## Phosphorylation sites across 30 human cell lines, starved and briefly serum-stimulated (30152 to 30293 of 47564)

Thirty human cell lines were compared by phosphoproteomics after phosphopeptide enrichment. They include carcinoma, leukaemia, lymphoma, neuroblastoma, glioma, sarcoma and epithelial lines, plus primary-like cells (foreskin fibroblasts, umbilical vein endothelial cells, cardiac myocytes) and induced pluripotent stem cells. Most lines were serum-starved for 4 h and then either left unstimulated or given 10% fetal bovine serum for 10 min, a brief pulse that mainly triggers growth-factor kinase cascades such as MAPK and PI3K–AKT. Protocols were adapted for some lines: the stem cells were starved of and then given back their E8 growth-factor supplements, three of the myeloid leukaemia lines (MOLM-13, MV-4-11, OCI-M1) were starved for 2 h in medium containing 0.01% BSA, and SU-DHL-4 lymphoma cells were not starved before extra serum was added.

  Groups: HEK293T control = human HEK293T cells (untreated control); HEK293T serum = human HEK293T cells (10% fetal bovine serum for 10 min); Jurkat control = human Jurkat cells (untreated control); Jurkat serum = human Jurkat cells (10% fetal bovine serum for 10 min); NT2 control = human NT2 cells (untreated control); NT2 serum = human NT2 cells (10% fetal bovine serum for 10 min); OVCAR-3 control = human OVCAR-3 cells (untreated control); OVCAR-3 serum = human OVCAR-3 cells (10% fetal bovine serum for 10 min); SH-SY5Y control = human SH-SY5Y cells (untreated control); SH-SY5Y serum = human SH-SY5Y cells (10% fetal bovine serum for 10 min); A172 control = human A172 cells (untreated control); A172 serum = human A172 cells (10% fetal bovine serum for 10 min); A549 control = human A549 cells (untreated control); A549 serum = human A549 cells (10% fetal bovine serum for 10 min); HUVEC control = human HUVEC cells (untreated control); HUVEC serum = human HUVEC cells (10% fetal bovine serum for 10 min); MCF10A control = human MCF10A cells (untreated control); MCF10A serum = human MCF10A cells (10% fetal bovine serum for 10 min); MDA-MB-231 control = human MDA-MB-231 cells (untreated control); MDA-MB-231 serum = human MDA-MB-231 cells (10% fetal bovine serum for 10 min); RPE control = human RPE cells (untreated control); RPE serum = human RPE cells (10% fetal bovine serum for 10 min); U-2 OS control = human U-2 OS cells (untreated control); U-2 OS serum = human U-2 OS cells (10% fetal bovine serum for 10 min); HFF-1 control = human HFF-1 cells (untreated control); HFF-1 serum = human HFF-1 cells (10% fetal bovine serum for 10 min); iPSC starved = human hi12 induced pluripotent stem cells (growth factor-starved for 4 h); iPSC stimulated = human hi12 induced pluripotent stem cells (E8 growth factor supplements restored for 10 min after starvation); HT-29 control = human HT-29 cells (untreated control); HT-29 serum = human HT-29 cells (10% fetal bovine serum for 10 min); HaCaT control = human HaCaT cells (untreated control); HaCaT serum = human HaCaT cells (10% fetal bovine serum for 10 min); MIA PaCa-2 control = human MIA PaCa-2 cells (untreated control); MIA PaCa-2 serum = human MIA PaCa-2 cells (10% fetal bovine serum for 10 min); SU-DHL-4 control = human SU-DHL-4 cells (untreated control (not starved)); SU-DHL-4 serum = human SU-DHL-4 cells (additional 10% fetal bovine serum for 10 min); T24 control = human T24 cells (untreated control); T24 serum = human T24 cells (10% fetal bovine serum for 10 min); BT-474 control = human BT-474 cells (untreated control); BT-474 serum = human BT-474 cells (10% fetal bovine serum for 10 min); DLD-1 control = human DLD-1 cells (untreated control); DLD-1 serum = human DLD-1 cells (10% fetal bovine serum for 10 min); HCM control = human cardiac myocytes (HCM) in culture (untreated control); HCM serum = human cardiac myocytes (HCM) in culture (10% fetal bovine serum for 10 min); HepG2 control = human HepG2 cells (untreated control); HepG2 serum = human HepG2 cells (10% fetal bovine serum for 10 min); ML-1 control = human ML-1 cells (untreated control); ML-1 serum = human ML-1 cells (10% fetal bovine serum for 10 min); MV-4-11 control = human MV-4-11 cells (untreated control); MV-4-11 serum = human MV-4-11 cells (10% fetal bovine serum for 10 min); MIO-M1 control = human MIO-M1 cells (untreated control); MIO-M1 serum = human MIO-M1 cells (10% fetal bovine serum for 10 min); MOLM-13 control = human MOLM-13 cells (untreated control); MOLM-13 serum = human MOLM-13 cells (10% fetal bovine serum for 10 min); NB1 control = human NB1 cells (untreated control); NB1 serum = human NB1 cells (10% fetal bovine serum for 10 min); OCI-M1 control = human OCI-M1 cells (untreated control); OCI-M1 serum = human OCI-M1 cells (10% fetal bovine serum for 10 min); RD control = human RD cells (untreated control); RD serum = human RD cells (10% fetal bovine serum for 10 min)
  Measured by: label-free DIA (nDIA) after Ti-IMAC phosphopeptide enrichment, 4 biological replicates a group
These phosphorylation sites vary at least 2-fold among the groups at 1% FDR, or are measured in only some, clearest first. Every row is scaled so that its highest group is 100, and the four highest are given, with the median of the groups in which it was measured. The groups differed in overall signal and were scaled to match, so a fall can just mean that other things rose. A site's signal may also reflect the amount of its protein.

| Symbol | Site | Accession | Levels |
| --- | --- | --- | --- |
| ATP5PO | Y35 | P48047 | HT-29 control (100), MCF10A control (98), HT-29 serum (87), MCF10A serum (78), median of 10 (41) |
| ASB3 | S35 | Q9Y575 | HT-29 serum (100), T24 serum (54), HT-29 control (43), HaCaT serum (29), median of 20 (10) |
| PAX6 | S216 | P26367 | RPE control (100), RPE serum (90), T24 control (59), T24 serum (54), median of 12 (31) |
| TACC2 | S2359 | O95359 | RD serum (100), RD control (67), A549 serum (38), MCF10A serum (38), median of 22 (8) |
| PLEKHA7 | S118 | Q6IQ23 | OVCAR-3 control (100), OVCAR-3 serum (94), HepG2 serum (81), A549 serum (65), median of 20 (31) |
| PRKDC | S2932 | P78527 | SU-DHL-4 control (100), OCI-M1 serum (100), OCI-M1 control (93), SU-DHL-4 serum (92), median of 8 (74) |
| TCF19 | S193 | Q9Y242 | T24 control (100), T24 serum (69), Jurkat serum (61), Jurkat control (54), median of 14 (32) |
| AHCTF1 | S1806 | Q8WYP5 | HaCaT control (100), NB1 serum (55), U-2 OS control (44), HaCaT serum (44), median of 16 (18) |
| WWC3 | S514 | Q9ULE0 | BT-474 control (100), BT-474 serum (77), DLD-1 control (27), DLD-1 serum (<1) |
| MED1 | S1479 | Q15648 | BT-474 serum (100), BT-474 control (89), U-2 OS serum (44), OVCAR-3 serum (43), median of 6 (43) |
| BACH1 | S364 | O14867 | U-2 OS serum (100), U-2 OS control (75), RD serum (66), HT-29 serum (63), median of 32 (16) |
| KANK2 | T141 | Q63ZY3 | HFF-1 control (100), HFF-1 serum (<1) |
| SNX30 | S67 | Q5VWJ9 | HT-29 control (100), HT-29 serum (92), SU-DHL-4 control (87), NB1 serum (81), median of 20 (56) |
| LYL1 | S276 | P12980 | OCI-M1 control (100), OCI-M1 serum (96), MV-4-11 serum (77), MV-4-11 control (75), median of 10 (38) |
| PCLO | S3615 and/or S3619 | Q9Y6V0 | NB1 control (100), NB1 serum (64), SH-SY5Y control (61), SH-SY5Y serum (33), median of 6 (33) |
| IFT43 | S67 | Q96FT9 | OVCAR-3 control (100), T24 control (61), HEK293T control (58), HCM control (49), median of 12 (26) |
| MASTL | S277 | Q96GX5 | RD control (100), OVCAR-3 serum (75), DLD-1 control (71), DLD-1 serum (65), median of 18 (18) |
| MEF2C | S82 | Q06413 | SU-DHL-4 control (100), SU-DHL-4 serum (85), MOLM-13 serum (34), MOLM-13 control (24), median of 12 (8) |
| KMT2D | S468 | O14686 | iPSC stimulated (100), MOLM-13 serum (73), NT2 serum (69), Jurkat serum (66), median of 44 (28) |
| RABGAP1L | S118 | Q5R372 | NB1 control (100), BT-474 serum (76), MDA-MB-231 serum (40), NB1 serum (37), median of 14 (20) |
| NACA | T1174 | E9PAV3 | RD serum (100), RD control (38), MDA-MB-231 control (7), MDA-MB-231 serum (2) |
| TCF3 | S39 | P15923 | SH-SY5Y control (100), RD control (89), RD serum (89), SH-SY5Y serum (89), median of 18 (48) |
| NRDC | S86 | O43847 | U-2 OS serum (100), Jurkat serum (89), NT2 serum (78), OCI-M1 serum (49), median of 14 (26) |
| UTY | S776 | O14607 | MV-4-11 serum (100), MV-4-11 control (98), SU-DHL-4 serum (67), MOLM-13 control (54), median of 18 (31) |
| CDC42BPB | T423 | Q9Y5S2 | HCM serum (100), HCM control (69), HepG2 serum (41), HepG2 control (40), median of 14 (9) |
| BAZ2A | Y34 | Q9UIF9 | DLD-1 serum (100), MV-4-11 control (52), MV-4-11 serum (36), DLD-1 control (26), median of 6 (26) |
| ANKIB1 | T307 | Q9P2G1 | HFF-1 serum (100), OCI-M1 serum (31), HCM serum (26), OCI-M1 control (15), median of 8 (5) |
| MAP3K11 | S570 | Q16584 | HUVEC serum (100), HUVEC control (40), BT-474 control (27), MIO-M1 control (24), median of 10 (13) |
| INPP5F | T1039 | Q9Y2H2 | NB1 control (100), A172 control (44), A172 serum (34), HUVEC serum (10), median of 14 (6) |
| RPS6KC1 | S661 | Q96S38 | A172 control (100), A172 serum (84), OCI-M1 control (82), OCI-M1 serum (81), median of 32 (41) |
| SYT17 | S119 | Q9BSW7 | BT-474 control (100), BT-474 serum (83), A549 control (66), NB1 control (55), median of 14 (17) |
| PRRC2A | S383 | P48634 | T24 serum (100), OVCAR-3 control (97), HEK293T control (53), OVCAR-3 serum (50), median of 12 (18) |
| DDX1 | S632 | Q92499 | SU-DHL-4 serum (100), RD control (92), RD serum (88), SU-DHL-4 control (78), median of 16 (33) |
| MAST2 | T867 | Q6P0Q8 | HCM control (100), A549 serum (82), MIO-M1 control (76), A549 control (68), median of 20 (43) |
| ZBTB4 | S706 | Q9P1Z0 | T24 serum (100), HFF-1 serum (99), RPE serum (88), MDA-MB-231 control (61), median of 18 (31) |
| VAV3 | T606 | Q9UKW4 | OVCAR-3 control (100), Jurkat serum (87), OVCAR-3 serum (82), Jurkat control (73), median of 14 (38) |
| SORBS2 | S248 | O94875 | ML-1 control (100), ML-1 serum (52), HCM control (37), RPE control (31), median of 8 (31) |
| CCAR1 | T1008 | Q8IX12 | MV-4-11 control (100), MV-4-11 serum (84), MOLM-13 serum (81), BT-474 serum (74), median of 16 (27) |
| TLN1 | S1637 | Q9Y490 | HUVEC control (100), HUVEC serum (82), HFF-1 control (4), MIO-M1 control (<1), median of 6 (<1) |
| POLR3E | Y30 | Q9NVU0 | SU-DHL-4 serum (100), SU-DHL-4 control (86), iPSC stimulated (69), HaCaT control (62), median of 16 (42) |
| TMPO | S354 | P42166 | T24 serum (100), ML-1 serum (70), HCM serum (60), T24 control (53), median of 18 (17) |
| SETDB1 | T223 | Q15047 | NB1 control (100), NB1 serum (90), A172 control (49), A172 serum (48), median of 18 (16) |
| FLNA | S2356 | P21333 | HUVEC serum (100), HUVEC control (65), HCM serum (47), HCM control (37), median of 16 (14) |
| IRS1 | S1078 | P35568 | U-2 OS control (100), MIA PaCa-2 control (82), T24 control (70), RD serum (56), median of 10 (52) |
| KIF17 | S1007 | Q9P2E2 | HEK293T control (100), HEK293T serum (62), NT2 control (27), NT2 serum (25), median of 12 (16) |
| GPR155 | S837 | Q7Z3F1 | Jurkat control (100), Jurkat serum (84), RD control (26), NB1 serum (21), median of 12 (12) |
| RAF1 | S499 | P04049 | Jurkat serum (100), MIO-M1 control (99), BT-474 serum (95), MIO-M1 serum (94), median of 16 (58) |
| BCLAF1 | S285 | Q9NYF8 | SH-SY5Y serum (100), HEK293T control (99), SH-SY5Y control (90), HEK293T serum (89), median of 60 (51) |
| NACA | T1151 | E9PAV3 | RD serum (100), RD control (38), MDA-MB-231 control (7), MDA-MB-231 serum (2) |
| LMTK2 | S630 | Q8IWU2 | U-2 OS serum (100), NB1 serum (46), SH-SY5Y control (38), NB1 control (30), median of 16 (14) |
| PCNX3 | T718 | Q9H6A9 | HFF-1 serum (100), U-2 OS serum (6), HFF-1 control (3), U-2 OS control (<1) |
| QRICH1 | S345 | Q2TAL8 | NT2 control (100), SU-DHL-4 control (95), iPSC starved (91), NT2 serum (89), median of 60 (53) |
| ZNF418 | S77 | Q8TF45 | OCI-M1 control (100), OCI-M1 serum (98), iPSC starved (47), iPSC stimulated (40), median of 12 (13) |
| PCM1 | S1697 | Q15154 | SH-SY5Y control (100), SH-SY5Y serum (58), NB1 control (31), RD serum (20), median of 8 (5) |
| BCL6B | S183 | Q8N143 | HUVEC control (100), HUVEC serum (52), OCI-M1 control (28), OCI-M1 serum (11), median of 6 (11) |
| CCDC88C | S486 | Q9P219 | BT-474 serum (100), BT-474 control (95), iPSC stimulated (39), iPSC starved (32), median of 12 (19) |
| LPAR3 | S227 | Q9UBY5 | NB1 serum (100), NB1 control (60), NT2 serum (11), OVCAR-3 serum (10), median of 6 (10) |
| EMSY | S823 | Q7Z589 | A549 serum (100), A549 control (70), HaCaT control (62), MIA PaCa-2 control (56), median of 34 (19) |
| HSP90AB1 | Y457 | P08238 | OCI-M1 control (100), OCI-M1 serum (83), RPE serum (62), BT-474 serum (27), median of 20 (11) |
| GSS | S151 | P48637 | BT-474 control (100), BT-474 serum (82), HT-29 serum (20), HT-29 control (19), median of 10 (4) |
| SIPA1L1 | S1127 | O43166 | HFF-1 serum (100), HFF-1 control (94), OVCAR-3 control (70), OVCAR-3 serum (55), median of 52 (20) |
| CEP192 | S828 | Q8TEP8 | DLD-1 control (100), DLD-1 serum (82), RD control (64), OCI-M1 serum (60), median of 30 (30) |
| HPS5 | S463 | Q9UPZ3 | Jurkat serum (100), Jurkat control (59), OCI-M1 control (18), MOLM-13 serum (18), median of 14 (14) |
| RPRD2 | S665 | Q5VT52 | NB1 serum (100), NB1 control (91), HEK293T serum (83), BT-474 serum (79), median of 60 (50) |
| BRCA1 | S1466 | P38398 | NT2 serum (100), MDA-MB-231 serum (99), NT2 control (74), MDA-MB-231 control (74), median of 32 (25) |
| PAF1 | S117 | Q8N7H5 | OCI-M1 control (100), OVCAR-3 control (64), OCI-M1 serum (50), SH-SY5Y serum (45), median of 20 (18) |
| VDAC2 | Y258 | P45880 | A172 serum (100), U-2 OS control (66), MIA PaCa-2 serum (43), SH-SY5Y serum (29), median of 14 (13) |
| CRIP2 | T161 | P52943 | OVCAR-3 control (100), ML-1 control (87), OVCAR-3 serum (52), RD control (35), median of 14 (21) |
| KIF24 | S911 | Q5T7B8 | T24 control (100), T24 serum (63), OVCAR-3 control (48), U-2 OS control (39), median of 22 (18) |
| KMT2A | S2796 | Q03164 | NT2 control (100), NT2 serum (95), HT-29 control (88), HepG2 control (88), median of 36 (40) |
| LBHD2 | S41 | A0A0U1RRK4 | HepG2 serum (100), HepG2 control (75), NT2 serum (33), ML-1 control (5), median of 6 (5) |
| TBRG1 | S10 | Q3YBR2 | HT-29 control (100), HT-29 serum (97), HEK293T control (93), HaCaT control (91), median of 60 (58) |
| CDK2 | T158 | P24941 | U-2 OS serum (100), U-2 OS control (62), SU-DHL-4 serum (45), SU-DHL-4 control (38), median of 8 (23) |
| PTK7 | S1059 | Q13308 | HFF-1 serum (100), HFF-1 control (96), RPE control (46), HepG2 serum (42), median of 12 (35) |
| PTPN23 | S1091 | Q9H3S7 | OVCAR-3 control (100), OVCAR-3 serum (53), HUVEC control (3), HUVEC serum (1) |
| PCM1 | S779 | Q15154 | MOLM-13 control (100), MV-4-11 control (94), HepG2 serum (82), MV-4-11 serum (80), median of 36 (27) |
| ACAP1 | T739 | Q15027 | SU-DHL-4 control (100), SU-DHL-4 serum (93), MOLM-13 control (18), MOLM-13 serum (10), median of 6 (10) |
| MROH5 | Y10 | Q6ZUA9 | DLD-1 serum (100), DLD-1 control (<1) |
| PSD3 | S325 | Q9NYI0 | HCM control (100), HCM serum (71), RD control (18), RD serum (7), median of 6 (7) |
| TRIP12 | S312 | Q14669 | A549 control (100), HepG2 control (95), A549 serum (95), MIA PaCa-2 serum (89), median of 60 (55) |
| PHRF1 | S1202 | Q9P1Y6 | HFF-1 control (100), MCF10A control (95), HT-29 serum (94), HT-29 control (93), median of 60 (54) |
| ZNF710 | S542 | Q8N1W2 | MV-4-11 control (100), SU-DHL-4 control (71), BT-474 control (68), Jurkat control (67), median of 20 (38) |
| KMT2A | S3060 | Q03164 | HEK293T control (100), NT2 control (79), NB1 serum (68), NT2 serum (60), median of 18 (15) |
| THOC1 | S504 | Q96FV9 | HUVEC control (100), OVCAR-3 control (32), HUVEC serum (30), NT2 control (24), median of 20 (13) |
| PLPPR4 | S606 | Q7Z2D5 | SH-SY5Y serum (100), SH-SY5Y control (82), HFF-1 control (77), HCM control (49), median of 8 (42) |
| NCAPH | S496 | Q15003 | MDA-MB-231 control (100), MDA-MB-231 serum (80), RD serum (63), HEK293T control (57), median of 10 (53) |
| ARFIP1 | S79 | P53367 | HFF-1 serum (100), HT-29 control (91), HT-29 serum (88), A549 serum (68), median of 54 (25) |
| MOV10 | S430 | Q9HCE1 | DLD-1 serum (100), RD control (81), RD serum (73), HT-29 serum (42), median of 10 (30) |
| SMAP2 | S240 | Q8WU79 | SU-DHL-4 control (100), HFF-1 control (84), SU-DHL-4 serum (79), HFF-1 serum (59), median of 60 (21) |
| AASDHPPT | S140 | Q9NRN7 | SU-DHL-4 serum (100), SU-DHL-4 control (65), MOLM-13 serum (60), MCF10A serum (39), median of 10 (30) |
| SPEN | S742 | Q96T58 | Jurkat serum (100), OVCAR-3 control (38), OVCAR-3 serum (28), SH-SY5Y serum (24), median of 12 (8) |
| YTHDC1 | S308 | Q96MU7 | SU-DHL-4 control (100), HepG2 serum (99), HepG2 control (99), SU-DHL-4 serum (78), median of 60 (50) |
| FAM171A1 | S565 | Q5VUB5 | HepG2 serum (100), HepG2 control (89), RPE control (41), HCM control (30), median of 10 (12) |
| STARD13 | S430 | Q9Y3M8 | HFF-1 serum (100), A172 serum (43), A172 control (21), HaCaT serum (21), median of 14 (12) |
| NCOR1 | S2253 | O75376 | HCM control (100), HCM serum (30), BT-474 control (28), MIO-M1 serum (25), median of 8 (9) |
| PLEKHG2 | S716 | Q9H7P9 | OVCAR-3 control (100), OVCAR-3 serum (79), iPSC starved (6), iPSC stimulated (3) |
| SRP54 | S192 | P61011 | HFF-1 control (100), HFF-1 serum (68), A549 serum (48), HUVEC control (32), median of 12 (13) |
| DCAF1 | T902 | Q9Y4B6 | MOLM-13 serum (100), MOLM-13 control (91), DLD-1 control (12), U-2 OS serum (9), median of 8 (7) |
| STAU1 | Y305 | O95793 | MCF10A control (100), DLD-1 serum (96), MCF10A serum (56), BT-474 serum (37), median of 10 (19) |
| FLG | S2544 | P20930 | OVCAR-3 serum (100), OVCAR-3 control (<1) |
| SART1 | S789 | O43290 | Jurkat serum (100), Jurkat control (97), MV-4-11 control (78), SU-DHL-4 control (53), median of 24 (19) |
| GPS2 | Y116 | Q13227 | OVCAR-3 control (100), HT-29 control (77), HaCaT control (66), HT-29 serum (59), median of 16 (47) |
| TNKS1BP1 | S1093 | Q9C0C2 | HFF-1 serum (100), HCM serum (91), HCM control (75), HFF-1 control (65), median of 12 (32) |
| NOVA1 | S154 | P51513 | ML-1 serum (100), SH-SY5Y serum (95), ML-1 control (91), SH-SY5Y control (90), median of 26 (53) |
| NUMA1 | S1945 | Q14980 | MIO-M1 serum (100), U-2 OS serum (72), DLD-1 serum (56), RD control (40), median of 18 (17) |
| TP53 | S6 | P04637 | MDA-MB-231 control (100), MDA-MB-231 serum (81), MIA PaCa-2 control (44), HEK293T serum (16), median of 8 (12) |
| THRAP3 | S306 | Q9Y2W1 | DLD-1 control (100), DLD-1 serum (<1) |
| KIDINS220 | Y1416 | Q9ULH0 | HFF-1 control (100), HFF-1 serum (66), SU-DHL-4 serum (64), NT2 control (41), median of 28 (19) |
| LRCH4 | S64 | O75427 | DLD-1 control (100), HT-29 control (92), HCM serum (57), MOLM-13 serum (44), median of 18 (28) |
| KMT2D | S3229 | O14686 | MOLM-13 serum (100), MOLM-13 control (95), iPSC stimulated (66), MV-4-11 serum (61), median of 24 (23) |
| MTF2 | S426 | Q9Y483 | SU-DHL-4 serum (100), SU-DHL-4 control (83), OCI-M1 serum (17), iPSC stimulated (15), median of 8 (6) |
| SIN3A | T266 | Q96ST3 | HT-29 control (100), HT-29 serum (79), HaCaT serum (64), BT-474 serum (63), median of 54 (21) |
| ITGB4 | S1494 | P16144 | HT-29 control (100), HT-29 serum (93), HaCaT control (53), T24 serum (38), median of 12 (26) |
| RUVBL2 | Y362 | Q9Y230 | OCI-M1 control (100), OCI-M1 serum (91), MIA PaCa-2 serum (37), MIA PaCa-2 control (29), median of 14 (11) |
| GOSR1 | Y50 | O95249 | MCF10A serum (100), U-2 OS serum (61), MV-4-11 control (56), DLD-1 serum (48), median of 28 (8) |
| BABAM1 | S49 | Q9NWV8 | MV-4-11 serum (100), SH-SY5Y control (80), SH-SY5Y serum (80), MV-4-11 control (79), median of 60 (36) |
| AHCTF1 | S995 | Q8WYP5 | HepG2 serum (100), MOLM-13 serum (92), HepG2 control (84), MOLM-13 control (73), median of 10 (9) |
| NUFIP2 | S692 | Q7Z417 | OCI-M1 serum (100), OCI-M1 control (98), OVCAR-3 serum (85), OVCAR-3 control (59), median of 22 (26) |
| RUBCN | S44 | Q92622 | Jurkat serum (100), Jurkat control (93), SU-DHL-4 control (42), SU-DHL-4 serum (36), median of 6 (36) |
| KANSL1 | S999 | Q7Z3B3 | RD control (100), SU-DHL-4 control (37), SU-DHL-4 serum (25), RD serum (3), median of 8 (2) |
| DUSP8 | Y260 | Q13202 | HaCaT control (100), HaCaT serum (81), A549 control (60), A549 serum (16), median of 6 (16) |
| FCHO2 | S478 | Q0JRZ9 | OVCAR-3 control (100), OVCAR-3 serum (60), HEK293T control (45), HEK293T serum (26), median of 14 (20) |
| BCOR | S294 | Q6W2J9 | SH-SY5Y control (100), HEK293T control (95), iPSC stimulated (86), iPSC starved (70), median of 8 (57) |
| CDK10 | T196 | Q15131 | A172 serum (100), U-2 OS control (87), SH-SY5Y control (84), U-2 OS serum (81), median of 54 (36) |
| EFS | Y101 | O43281 | MIO-M1 control (100), MIO-M1 serum (100), NT2 serum (82), RD serum (56), median of 8 (45) |
| SPEG | S2941 | Q15772 | A172 serum (100), HCM control (76), A172 control (58), RD control (46), median of 6 (46) |
| DMWD | T516 | Q09019 | HCM control (100), RD serum (79), RD control (76), ML-1 serum (69), median of 16 (18) |
| REPS1 | Y126 | Q96D71 | HepG2 serum (100), MDA-MB-231 serum (89), HepG2 control (75), iPSC starved (69), median of 34 (14) |
| NAV1 | T159 | Q8NEY1 | NB1 control (100), NB1 serum (69), RD serum (55), RD control (49), median of 10 (11) |
| SYTL2 | S562 | Q9HCH5 | BT-474 serum (100), BT-474 control (73), A172 serum (73), DLD-1 serum (69), median of 16 (38) |
| PPP1R12A | S618 | O14974 | HaCaT serum (100), T24 serum (96), HaCaT control (<1), T24 control (<1) |
| DLGAP1 | S419 | O14490 | iPSC starved (100), HCM control (81), iPSC stimulated (42), HCM serum (32), median of 8 (29) |
| NELFA | Y324 | Q9H3P2 | HT-29 serum (100), HT-29 control (95), MV-4-11 control (82), HFF-1 serum (38), median of 8 (33) |
| NAV2 | S1302 | Q8IVL1 | RD serum (100), RD control (97), iPSC starved (70), NT2 control (64), median of 18 (29) |
| KIDINS220 | S1407 | Q9ULH0 | A549 control (100), A172 control (100), RD serum (56), RD control (52), median of 28 (25) |
| CALCOCO1 | S11 | Q9P1Z2 | HCM control (100), HCM serum (70), HFF-1 serum (26), RD control (25), median of 16 (12) |
| NACA | T1220 | E9PAV3 | RD serum (100), RD control (38), MDA-MB-231 control (7), MDA-MB-231 serum (2) |
| TAF15 | S451 | Q92804 | Jurkat control (100), Jurkat serum (92), MOLM-13 control (53), HT-29 serum (39), median of 32 (15) |
| PSD3 | S380 | Q9NYI0 | RPE serum (100), MIA PaCa-2 serum (87), HCM serum (85), RD serum (64), median of 14 (23) |
| LARP4B | S620 | Q92615 | HT-29 control (100), MOLM-13 serum (98), MV-4-11 control (88), MOLM-13 control (87), median of 26 (37) |
| GDF15 | S146 | Q99988 | HepG2 serum (100), HepG2 control (49), T24 control (11), T24 serum (4), median of 6 (4) |
| TP53 | S15 | P04637 | MDA-MB-231 serum (100), MDA-MB-231 control (69), MIA PaCa-2 control (33), SU-DHL-4 serum (22), median of 6 (22) |